Saliva proteome of female and male wild-type and Pou2f3 knockout mice

Saliva was collected from 8-week-old female and male C57BL/6J mice, either wild type or lacking Pou2f3. The mice were anaesthetised with ketamine and xylazine, and secretion was stimulated with pilocarpine. Pou2f3 is a transcription factor that tuft cells need in order to develop, so the knockout mice have no tuft cells in the salivary glands or in other epithelia. Because the knockout is global, differences may also reflect the loss of tuft cells outside the glands.

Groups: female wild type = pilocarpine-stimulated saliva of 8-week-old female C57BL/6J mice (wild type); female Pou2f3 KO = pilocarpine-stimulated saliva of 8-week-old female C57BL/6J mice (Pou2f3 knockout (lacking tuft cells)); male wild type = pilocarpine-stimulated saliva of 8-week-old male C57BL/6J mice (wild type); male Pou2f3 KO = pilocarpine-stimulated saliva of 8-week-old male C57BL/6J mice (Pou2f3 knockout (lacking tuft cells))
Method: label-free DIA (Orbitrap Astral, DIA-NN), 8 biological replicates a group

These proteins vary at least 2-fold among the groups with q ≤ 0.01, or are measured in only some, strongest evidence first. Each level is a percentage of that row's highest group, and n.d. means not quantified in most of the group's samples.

Symbol,Accession,Protein,female wild type,female Pou2f3 KO,male wild type,male Pou2f3 KO
Klk1b27,Q9JM71,Kallikrein 1-related peptidase b27,<1,<1,100,19
Klk1b8,P07628,Kallikrein 1-related peptidase b8,<1,<1,100,18
Klk1b3,P00756,Kallikrein 1-related peptidase b3,<1,<1,100,17
Klk1b1,P00755,Kallikrein 1-related peptidase b1,<1,<1,100,18
Ngf,P01139,Beta-nerve growth factor,<1,<1,100,18
Klk1b24,Q61754,Kallikrein 1-related peptidase b24,<1,<1,100,15
Klk1b16,P04071,Kallikrein 1-related peptidase b16,<1,<1,100,15
Klk1b9,P15949,Kallikrein 1-related peptidase b9,<1,<1,100,19
Klk1b21,Q61759,Kallikrein 1-related peptidase b21,<1,<1,100,22
App,P12023,Amyloid-beta precursor protein,2,<1,100,29
Galc,P54818,Galactocerebrosidase,2,1,100,20
Klk1b22,P15948,Kallikrein 1-related peptidase b22,2,<1,100,27
Klk1b4,P00757,Kallikrein 1-related peptidase-like b4,2,<1,100,23
Egfbp2,P36368,Epidermal growth factor-binding protein type B,2,4,100,55
Man2b1,O09159,Lysosomal alpha-mannosidase,3,1,100,15
Klk1b11,P15946,Kallikrein 1-related peptidase b11,4,2,100,25
Plet1,Q8VEN2,Placenta-expressed transcript 1 protein,5,4,100,33
Klk1b26,P36369,Kallikrein 1-related peptidase b26,3,2,100,25
Pttg1ip,Q8R143,Pituitary tumor-transforming gene 1 protein-interacting protein,5,2,100,37
Stx7,O70439,Syntaxin-7,7,3,100,26
Ren1,P06281,Renin-1,3,2,100,19
Aga,Q64191,N(4)-(beta-N-acetylglucosaminyl)-L-asparaginase,4,5,100,19
Vamp8,O70404,Vesicle-associated membrane protein 8,9,3,100,26
Serpina1e,Q00898,Alpha-1-antitrypsin 1-5,9,5,100,70
Egf,P01132,Pro-epidermal growth factor,5,4,100,69
Serpinb6,Q60854,Serpin B6,7,7,100,59
Slit2,Q9R1B9,Slit homolog 2 protein,4,5,100,17
Dpp4,P28843,Dipeptidyl peptidase 4,8,10,100,31
Smpdl3a,P70158,Cyclic GMP-AMP phosphodiesterase SMPDL3A,8,7,100,19
Klk1b5,P15945,Kallikrein 1-related peptidase b5,7,3,100,23
Gp2,Q9D733,Pancreatic secretory granule membrane major glycoprotein GP2,54,7,100,9
Mup20,Q5FW60,Major urinary protein 20,5,12,43,100
Dmkn,Q6P253,Dermokine,85,100,11,25
Gns,Q8BFR4,N-acetylglucosamine-6-sulfatase,11,8,100,24
Hexb,P20060,Beta-hexosaminidase subunit beta,8,5,100,20
Cyp3a16,Q64481,Cytochrome P450 3A16,6,n.d.,100,46
Slc15a1,Q9JIP7,Solute carrier family 15 member 1,6,8,100,22
Mme,Q61391,Neprilysin,8,5,100,30
Cpq,Q9WVJ3,Carboxypeptidase Q,8,6,100,24
Scgb2b20,Q9JI02,Secretoglobin family 2B member 20,8,6,100,46
Bpifb2,Q8C1E1,BPI fold-containing family B member 2,58,11,100,11
Rab17,P35292,Ras-related protein Rab-17,5,n.d.,100,24
Rab27a,Q9ERI2,Ras-related protein Rab-27A,9,6,100,23
Snap23,O09044,Synaptosomal-associated protein 23,6,5,100,22
Hexa,P29416,Beta-hexosaminidase subunit alpha,10,9,100,20
Siae,P70665,Sialate O-acetylesterase,9,7,100,21
Anpep,P97449,Aminopeptidase N,14,11,100,44
Acp5,Q05117,Tartrate-resistant acid phosphatase type 5,8,5,100,15
Crisp3,Q03402,Cysteine-rich secretory protein 3,15,6,56,100
Wfdc12,Q9JHY3,WAP four-disulfide core domain protein 12,13,15,100,82
Bcl2l14,Q9CPT0,Apoptosis facilitator Bcl-2-like protein 14,3,n.d.,100,20
Il36g,Q8R460,Interleukin-36 gamma,100,92,15,14
Serpinb5,P70124,Serpin B5,100,86,16,32
Cbr3,Q8K354,Carbonyl reductase [NADPH] 3,100,74,17,41
Lamc1,P02468,Laminin subunit gamma-1,14,6,100,36
Vegfa,Q00731,"Vascular endothelial growth factor A, long form",2,n.d.,100,15
Ncstn,P57716,Nicastrin,14,13,100,26
Sdcbp,O08992,Syntenin-1,28,17,100,78
Ranbp10,Q6VN19,Ran-binding protein 10,14,12,100,82
Lamp2,P17047,Lysosome-associated membrane glycoprotein 2,17,18,100,36
Cd63,P41731,CD63 antigen,16,15,100,38
Fam25a,Q8CF02,Protein FAM25A,100,66,13,33
Manba,Q8K2I4,Beta-mannosidase,16,13,100,25
Dop1b,Q3UHQ6,Protein DOP1B,10,13,100,35
Pla2g15,Q8VEB4,Lysosomal phospholipase A and acyltransferase,6,n.d.,100,16
Flg,P11088,Filaggrin,66,100,19,38
Gprc5c,Q8K3J9,G-protein coupled receptor family C group 5 member C,17,10,100,45
Npc2,Q9Z0J0,NPC intracellular cholesterol transporter 2,22,22,100,54
Idh1,O88844,Isocitrate dehydrogenase [NADP] cytoplasmic,82,100,22,49
Mup5,P11591,Major urinary protein 5,16,19,61,100
Cct8,P42932,T-complex protein 1 subunit theta,100,66,28,33
Stard10,Q9JMD3,START domain-containing protein 10,19,12,100,57
Lgals7,O54974,Galectin-7,100,78,17,27
Lamc2,Q61092,Laminin subunit gamma-2,14,13,100,30
Slc44a4,Q91VA1,Choline transporter-like protein 4,16,14,100,53
Fdps,Q920E5,Farnesyl pyrophosphate synthase,100,81,24,26
Plbd2,Q3TCN2,Putative phospholipase B-like 2,21,21,100,48
Agr2,O88312,Anterior gradient protein 2 homolog,100,8,86,44
Cystm1,Q8K353,Cysteine-rich and transmembrane domain-containing protein 1,6,n.d.,100,27
Crabp2,P22935,Cellular retinoic acid-binding protein 2,100,71,25,19
Hspd1,P63038,"60 kDa heat shock protein, mitochondrial",93,100,22,62
Stx3,Q64704,Syntaxin-3,8,13,100,22
Actr2,P61161,Actin-related protein 2,100,95,30,32
Nhlrc3,Q8CCH2,NHL repeat-containing protein 3,11,14,100,30
Ehd4,Q9EQP2,EH domain-containing protein 4,15,11,100,19
Trex2,Q9R1A9,Three prime repair exonuclease 2,100,99,22,30
Tppp3,Q9CRB6,Tubulin polymerization-promoting protein family member 3,100,91,23,55
Rpl27a,P14115,Large ribosomal subunit protein uL15,100,69,23,30
Chil4,Q91Z98,Chitinase-like protein 4,100,45,61,10
Prkar2a,P12367,cAMP-dependent protein kinase type II-alpha regulatory subunit,23,15,100,34
Tff2,Q03404,Trefoil factor 2,66,10,100,14
Cd82,P40237,CD82 antigen,25,42,100,74
Txndc17,Q9CQM5,Thioredoxin domain-containing protein 17,97,100,30,37
Camk2d,Q6PHZ2,Calcium/calmodulin-dependent protein kinase type II subunit delta,19,22,100,56
Asprv1,Q09PK2,Retroviral-like aspartic protease 1,100,97,17,55
Mup4,P11590,Major urinary protein 4,18,33,64,100
Mon2,Q80TL7,Protein MON2 homolog,15,23,100,44
Mgll,O35678,Monoglyceride lipase,9,100,56,56
Dmbt1,Q60997,Scavenger receptor cysteine-rich domain-containing protein DMBT1,21,79,26,100
Wfdc18,P62810,WAP four-disulfide core domain protein 18,68,100,11,38
Rab2a,P53994,Ras-related protein Rab-2A,21,20,100,34
Gusb,P12265,Beta-glucuronidase,21,15,100,34
Tex15,F8VPN2,Testis-expressed protein 15,11,n.d.,100,39
Pycard,Q9EPB4,Apoptosis-associated speck-like protein containing a CARD,100,69,18,58
Scgb2b24,Q7M747,Secretoglobin family 2B member 24,24,12,100,40
Hspa1b,P17879,Heat shock 70 kDa protein 1B,100,86,30,55
Cadps2,Q8BYR5,Calcium-dependent secretion activator 2,10,18,100,26
Lama5,Q61001,Laminin subunit alpha-5,11,11,100,24
Tubb2a,Q7TMM9,Tubulin beta-2A chain,100,66,27,49
Pkm,P52480,Pyruvate kinase PKM,98,100,38,46
Dnase2,P56542,Deoxyribonuclease-2-alpha,27,38,100,49
Rbp2,Q08652,Retinol-binding protein 2,100,91,31,32
Mycbp,Q9EQS3,c-Myc-binding protein,24,14,100,66
St14,P56677,Suppressor of tumorigenicity 14 protein homolog,21,20,100,35
C8g,Q8VCG4,Complement component C8 gamma chain,30,21,100,64
Rnh1,Q91VI7,Ribonuclease inhibitor,100,84,34,41
Mup1,P11588,Major urinary protein 1,15,32,48,100
Anxa6,P14824,Annexin A6,23,23,100,57
Crisp1,Q03401,Cysteine-rich secretory protein 1,21,24,100,60
Vps13c,Q8BX70,Intermembrane lipid transfer protein VPS13C,14,n.d.,100,59
Obp2a,Q8K1H9,Odorant-binding protein 2a,24,38,60,100
Tpp1,O89023,Tripeptidyl-peptidase 1,33,27,100,57
Thbs1,P35441,Thrombospondin-1,19,19,100,40
Dsg2,O55111,Desmoglein-2,19,22,100,60
Atrn,Q9WU60,Attractin,15,n.d.,100,52
Rpl8,P62918,Large ribosomal subunit protein uL2,100,77,29,49
Pld1,Q9Z280,Phospholipase D1,18,14,100,27
Gnas,P63094,Guanine nucleotide-binding protein G(s) subunit alpha isoforms short,23,26,100,46
Spint2,Q9WU03,Kunitz-type protease inhibitor 2,16,n.d.,100,32
Atp9a,O70228,Probable phospholipid-transporting ATPase IIA,15,n.d.,100,28
Gnaq,P21279,Guanine nucleotide-binding protein G(q) subunit alpha,30,23,100,66
Eif4a1,P60843,Eukaryotic initiation factor 4A-I,100,80,29,42
Il1rn,P25085,Interleukin-1 receptor antagonist protein,100,98,28,33
Rpl13,P47963,Large ribosomal subunit protein eL13,100,72,31,70
Rab11b,P46638,Ras-related protein Rab-11B,37,25,100,44
Nqo2,Q9JI75,Ribosyldihydronicotinamide dehydrogenase [quinone],36,24,100,66
Ptprj,Q64455,Receptor-type tyrosine-protein phosphatase eta,18,n.d.,100,24
Acadm,P45952,"Medium-chain specific acyl-CoA dehydrogenase, mitochondrial",100,67,29,39
Tmprss2,Q9JIQ8,Transmembrane protease serine 2,15,n.d.,100,34
Arf4,P61750,ADP-ribosylation factor 4,30,26,100,47
Aqp5,Q9WTY4,Aquaporin-5,21,25,100,88
Ywhab,Q9CQV8,14-3-3 protein beta/alpha,100,78,33,48
Nans,Q99J77,N-acetylneuraminate-9-phosphate synthase,32,25,100,34
C8a,Q8K182,Complement component C8 alpha chain,26,27,100,82
Btd,Q8CIF4,Biotinidase,26,32,100,68
Cct3,P80318,T-complex protein 1 subunit gamma,100,69,39,36
Rps6,P62754,Small ribosomal subunit protein eS6,100,69,27,51
Igf2r,Q07113,Cation-independent mannose-6-phosphate receptor,24,36,100,56
Sod1,P08228,Superoxide dismutase [Cu-Zn],24,29,100,54
Arsb,P50429,Arylsulfatase B,32,29,100,40
Serpinb11,Q9CQV3,Serpin B11,30,38,100,60
Rpl31,P62900,Large ribosomal subunit protein eL31,100,78,29,43
Cct4,P80315,T-complex protein 1 subunit delta,100,70,41,46
P01878,P01878,Ig alpha chain C region,23,69,17,100
Sfn,O70456,14-3-3 protein sigma,100,70,28,75
Tubb4b,P68372,Tubulin beta-4B chain,100,70,33,46
Gsdmc,Q99NB5,Gasdermin-C,100,53,19,17
Cct7,P80313,T-complex protein 1 subunit eta,100,65,37,53
Ceacam1,P31809,Cell adhesion molecule CEACAM1,29,37,100,57
Eif4h,Q9WUK2,Eukaryotic translation initiation factor 4H,100,85,41,30
Ca6,P18761,Carbonic anhydrase 6,33,38,100,80
Gba1,P17439,Lysosomal acid glucosylceramidase,82,100,37,45
Ftl1,P29391,Ferritin light chain 1,24,21,100,57
Esd,Q9R0P3,S-formylglutathione hydrolase,95,100,42,38
Hnrnpab,Q99020,Heterogeneous nuclear ribonucleoprotein A/B,100,91,28,76
Arpc4,P59999,Actin-related protein 2/3 complex subunit 4,90,100,38,45
Grn,P28798,Progranulin,31,35,100,70
Rpl19,P84099,Large ribosomal subunit protein eL19,100,59,30,40
Tcp1,P11983,T-complex protein 1 subunit alpha,100,67,39,41
Acaa2,Q8BWT1,"3-ketoacyl-CoA thiolase, mitochondrial",100,89,35,40
Arpc5l,Q9D898,Actin-related protein 2/3 complex subunit 5-like protein,96,100,35,53
Ctsd,P18242,Cathepsin D,26,29,100,42
Prom2,Q3UUY6,Prominin-2,43,43,100,69
Gnai3,Q9DC51,Guanine nucleotide-binding protein G(i) subunit alpha-3,28,26,100,48
Niban2,Q8R1F1,Protein Niban 2,100,69,34,52
Fasn,P19096,Fatty acid synthase,100,75,39,57
Capn5,O08688,Calpain-5,20,n.d.,100,70
Cpd,O89001,Carboxypeptidase D,25,31,100,60
Psat1,Q99K85,Phosphoserine aminotransferase,100,66,23,59
Rap1gap2,Q5SVL6,Rap1 GTPase-activating protein 2,21,23,100,43
Fbp2,P70695,"Fructose-1,6-bisphosphatase isozyme 2",83,100,36,69
Rpl30,P62889,Large ribosomal subunit protein eL30,100,86,28,85
Rps12,P63323,Small ribosomal subunit protein eS12,100,74,35,75
Gars1,Q9CZD3,Glycine--tRNA ligase,100,88,39,69
H1-2,P15864,Histone H1.2,100,96,25,49
Chchd2,Q9D1L0,Coiled-coil-helix-coiled-coil-helix domain-containing protein 2,91,100,30,90
Gsta2,P10648,Glutathione S-transferase A2,83,100,34,59
Memo1,Q91VH6,Protein MEMO1,90,100,32,37
Tuba4a,P68368,Tubulin alpha-4A chain,100,80,36,62
Rab8a,P55258,Ras-related protein Rab-8A,24,37,100,85
Clic3,Q9D7P7,Chloride intracellular channel protein 3,100,94,30,29
Etfb,Q9DCW4,Electron transfer flavoprotein subunit beta,100,60,30,63
Il36a,Q9JLA2,Interleukin-36 alpha,100,99,35,42
Atp11a,P98197,Phospholipid-transporting ATPase IH,25,n.d.,100,75
Naca,P70670,"Nascent polypeptide-associated complex subunit alpha, muscle-specific form",100,70,33,57
Rras2,P62071,Ras-related protein R-Ras2,36,27,100,54
Rab27b,Q99P58,Ras-related protein Rab-27B,43,26,100,44
Rala,P63321,Ras-related protein Ral-A,39,29,100,38
Rps8,P62242,Small ribosomal subunit protein eS8,100,66,34,48
Actr3,Q99JY9,Actin-related protein 3,95,100,42,49
Eps8l1,Q8R5F8,Epidermal growth factor receptor kinase substrate 8-like protein 1,95,100,33,51
Scpep1,Q920A5,Retinoid-inducible serine carboxypeptidase,32,40,100,71
Lfng,O09010,"Beta-1,3-N-acetylglucosaminyltransferase lunatic fringe",25,100,n.d.,n.d.
Rpsa,P14206,Small ribosomal subunit protein uS2,100,64,34,84
Clic1,Q9Z1Q5,Chloride intracellular channel protein 1,100,77,39,61
Cd9,P40240,CD9 antigen,45,42,100,55
Arpc1a,Q9R0Q6,Actin-related protein 2/3 complex subunit 1A,85,100,39,47
Spint1,Q9R097,Kunitz-type protease inhibitor 1,33,32,100,68
Rps3a,P97351,Small ribosomal subunit protein eS1,100,65,35,73
Rps26,P62855,Small ribosomal subunit protein eS26,100,63,32,45
Arfgef2,A2A5R2,Brefeldin A-inhibited guanine nucleotide-exchange protein 2,27,n.d.,100,58
Ace,P09470,Angiotensin-converting enzyme,30,42,100,68
Psme1,P97371,Proteasome activator complex subunit 1,100,69,39,51
Enpp3,Q6DYE8,Ectonucleotide pyrophosphatase/phosphodiesterase family member 3,38,59,100,65
Ptp4a1,Q63739,Protein tyrosine phosphatase type IVA 1,31,40,100,60
Gaa,P70699,Lysosomal alpha-glucosidase,30,75,100,73
Pfkm,P47857,"ATP-dependent 6-phosphofructokinase, muscle type",30,32,100,87
Eef1b,O70251,Elongation factor 1-beta,100,72,31,60
Nt5c,Q9JM14,"5'(3')-deoxyribonucleotidase, cytosolic type",100,76,31,79
Upp1,P52624,Uridine phosphorylase 1,78,100,36,70
Gltp,Q9JL62,Glycolipid transfer protein,100,100,38,56
Ivd,Q9JHI5,"Isovaleryl-CoA dehydrogenase, mitochondrial",87,100,36,87
Gnb2,P62880,Guanine nucleotide-binding protein G(I)/G(S)/G(T) subunit beta-2,30,29,100,56
Hrnr,Q8VHD8,Hornerin,56,100,29,48
H1-5,P43276,Histone H1.5,90,100,30,53
Rpl27,P61358,Large ribosomal subunit protein eL27,100,69,33,83
Tmem30a,Q8VEK0,Cell cycle control protein 50A,38,36,100,44
Adprs,Q8CG72,ADP-ribosylhydrolase ARH3,58,33,100,63
Mpi,Q924M7,Mannose-6-phosphate isomerase,38,34,100,41
Rpl12,P35979,Large ribosomal subunit protein uL11,100,58,31,76
Serbp1,Q9CY58,SERPINE1 mRNA-binding protein 1,80,100,40,52
Pygb,Q8CI94,"Glycogen phosphorylase, brain form",32,32,100,69
Taldo1,Q93092,Transaldolase,84,100,37,66
Dynll1,P63168,"Dynein light chain 1, cytoplasmic",100,93,37,62
Lama3,Q61789,Laminin subunit alpha-3,50,39,95,100
Phgdh,Q61753,D-3-phosphoglycerate dehydrogenase,100,83,35,52
Pdxk,Q8K183,Pyridoxal kinase,40,35,100,87
Galns,Q571E4,N-acetylgalactosamine-6-sulfatase,44,45,100,59
Rab21,P35282,Ras-related protein Rab-21,45,38,100,60
Mfge8,P21956,Lactadherin,53,36,100,70
Pgk1,P09411,Phosphoglycerate kinase 1,92,100,51,44
Sars1,P26638,"Serine--tRNA ligase, cytoplasmic",100,75,45,53
Them5,Q9CQJ0,Acyl-coenzyme A thioesterase THEM5,87,100,39,49
Adh7,Q64437,All-trans-retinol dehydrogenase [NAD(+)] ADH7,78,100,41,75
Eef1d,P57776,Elongation factor 1-delta,100,60,37,61
Wnk1,P83741,Serine/threonine-protein kinase WNK1,91,100,43,81
Cct5,P80316,T-complex protein 1 subunit epsilon,100,59,45,47
Prss8,Q9ESD1,Prostasin,43,58,99,100
Dnajb11,Q99KV1,DnaJ homolog subfamily B member 11,44,37,100,64
Tpp2,Q64514,Tripeptidyl-peptidase 2,86,100,43,53
Prdx6,O08709,Peroxiredoxin-6,83,100,37,75
Fabp5,Q05816,Fatty acid-binding protein 5,95,100,38,50
Pgam1,Q9DBJ1,Phosphoglycerate mutase 1,100,90,57,48
Tmprss13,Q5U405,Transmembrane protease serine 13,39,48,100,71
Rap1a,P62835,Ras-related protein Rap-1A,35,38,100,85
Arpc3,Q9JM76,Actin-related protein 2/3 complex subunit 3,100,92,40,54
C8b,Q8BH35,Complement component C8 beta chain,39,40,98,100
Mtpn,P62774,Myotrophin,100,97,42,73
Stambp,Q9CQ26,STAM-binding protein,61,100,38,56
Aco2,Q99KI0,"Aconitate hydratase, mitochondrial",100,97,37,68
Herc4,Q6PAV2,Probable E3 ubiquitin-protein ligase HERC4,52,63,43,100
Dsg3,O35902,Desmoglein-3,100,82,47,42
Ptprf,A2A8L5,Receptor-type tyrosine-protein phosphatase F,39,44,100,64
Dpp3,Q99KK7,Dipeptidyl peptidase 3,91,100,46,71
Nt5c3a,Q9D020,Cytosolic 5'-nucleotidase 3A,93,100,40,48
Adgrg6,Q6F3F9,Adhesion G-protein coupled receptor G6,37,57,49,100
Stip1,Q60864,Stress-induced-phosphoprotein 1,100,76,43,53
Gpx1,P11352,Glutathione peroxidase 1,44,50,100,56
Mri1,Q9CQT1,Methylthioribose-1-phosphate isomerase,100,79,42,58
Sorl1,O88307,Sortilin-related receptor,43,53,97,100
Gpt,Q8QZR5,Alanine aminotransferase 1,84,100,40,58
Creg1,O88668,Protein CREG1,43,47,100,62
Vcp,Q01853,Transitional endoplasmic reticulum ATPase,99,100,47,62
Kpnb1,P70168,Importin subunit beta-1,100,91,48,63
Rars1,Q9D0I9,"Arginine--tRNA ligase, cytoplasmic",100,76,51,48
Eif3a,P23116,Eukaryotic translation initiation factor 3 subunit A,100,78,48,89
Cs,Q9CZU6,"Citrate synthase, mitochondrial",100,92,48,66
Glul,P15105,Glutamine synthetase,100,99,45,54
Cdsn,Q7TPC1,Corneodesmosin,70,100,41,43
Rpl14,Q9CR57,Large ribosomal subunit protein eL14,100,67,42,66
Gk,Q64516,Glycerol kinase,100,91,67,46
Eif5a,P63242,Eukaryotic translation initiation factor 5A-1,100,81,47,52
Cars1,Q9ER72,"Cysteine--tRNA ligase, cytoplasmic",83,100,47,64
Sord,Q64442,Sorbitol dehydrogenase,86,100,44,75
Etfa,Q99LC5,"Electron transfer flavoprotein subunit alpha, mitochondrial",100,74,45,80
Park7,Q99LX0,Parkinson disease protein 7 homolog,93,100,49,74
Bag3,Q9JLV1,BAG family molecular chaperone regulator 3,79,100,49,74

The proteins highest in wild-type male saliva are a family of kallikrein 1-related peptidases together with nerve growth factor, epidermal growth factor and renin. These are products of the granular convoluted tubules of the mouse submandibular gland, which depend on androgens and are far larger in males; in female saliva they are barely detected, and in knockout males most reach only about a fifth of the wild-type male level, though epidermal growth factor stays at about two-thirds. Ribosomal proteins, the chaperonin subunit Cct3 and desmoglein-3 are highest in wild-type female saliva, which points to varying amounts of shed cells in whole saliva, while major urinary protein 1 is highest in knockout males.